Title: Heart phosphatidylglycerol and cardiolipin profile (negative-ion mode) of wild-type and Chchd10 S55L mice on control or high-fat diet

Hearts from wild-type mice and from mice heterozygous for the Chchd10 S55L knock-in mutation were analysed by reversed-phase LC-MS lipidomics in negative-ion mode, which here captures mainly phosphatidylglycerols and cardiolipins. CHCHD10 is a mitochondrial protein, and the S55L mutant aggregates and causes a mitochondrial cardiomyopathy. Mice were fed a control diet or a 60%-fat diet from in utero to 75 days of age. Cardiolipin is the signature phospholipid of the inner mitochondrial membrane, and phosphatidylglycerol is its precursor.

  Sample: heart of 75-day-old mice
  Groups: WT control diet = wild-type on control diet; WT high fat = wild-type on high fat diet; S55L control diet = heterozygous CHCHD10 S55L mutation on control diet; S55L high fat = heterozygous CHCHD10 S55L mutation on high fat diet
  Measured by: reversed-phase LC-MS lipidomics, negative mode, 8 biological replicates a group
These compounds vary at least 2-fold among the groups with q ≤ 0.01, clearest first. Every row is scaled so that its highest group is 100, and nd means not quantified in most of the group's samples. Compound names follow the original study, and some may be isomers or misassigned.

  PG 34:3 — WT control diet = 11, WT high fat = 7, S55L control diet = 100, S55L high fat = 18
  PG 36:3 — WT control diet = 12, WT high fat = 19, S55L control diet = 100, S55L high fat = 65
  PG 36:5 — WT control diet = 11, WT high fat = 22, S55L control diet = 100, S55L high fat = 76
  PG 36:2 — WT control diet = 15, WT high fat = 19, S55L control diet = 100, S55L high fat = 55
  PG 38:2 — WT control diet = 22, WT high fat = 26, S55L control diet = 100, S55L high fat = 62
  CL 78:13 — WT control diet = 100, WT high fat = 47, S55L control diet = 39, S55L high fat = 22
  CL 76:12 — WT control diet = 100, WT high fat = 63, S55L control diet = 30, S55L high fat = 31
  CL 74:6 — WT control diet = 55, WT high fat = 100, S55L control diet = 45, S55L high fat = 74
  CL 74:7 — WT control diet = 57, WT high fat = 100, S55L control diet = 46, S55L high fat = 74
  PG 36:1 — WT control diet = 100, WT high fat = 97, S55L control diet = 37, S55L high fat = 55
  PG 40:6 — WT control diet = 61, WT high fat = 32, S55L control diet = 100, S55L high fat = 54
  CL 74:8 — WT control diet = 49, WT high fat = 100, S55L control diet = 40, S55L high fat = 63
  CL 76:11 — WT control diet = 100, WT high fat = 76, S55L control diet = 37, S55L high fat = 37
  CL 76:10 — WT control diet = 100, WT high fat = 65, S55L control diet = 52, S55L high fat = 37
  PG 42:9 — WT control diet = 50, WT high fat = 37, S55L control diet = 100, S55L high fat = 65
  PG 40:7 — WT control diet = 69, WT high fat = 40, S55L control diet = 100, S55L high fat = 74
  PG 44:11 — WT control diet = 93, WT high fat = 42, S55L control diet = 100, S55L high fat = 62
  PG 33:1 — WT control diet = 100, WT high fat = 48, S55L control diet = 86, S55L high fat = 51

Several phosphatidylglycerols (PG 34:3, 36:2, 36:3, 36:5) are highest in mutant hearts on the control diet, while the most unsaturated cardiolipins (CL 78:13, 76:12, 76:11, 76:10) are highest in wild-type hearts on the control diet and lower in mutant hearts. Cardiolipins with 74 carbons and 6 to 8 double bonds instead peak in wild-type hearts on the high-fat diet.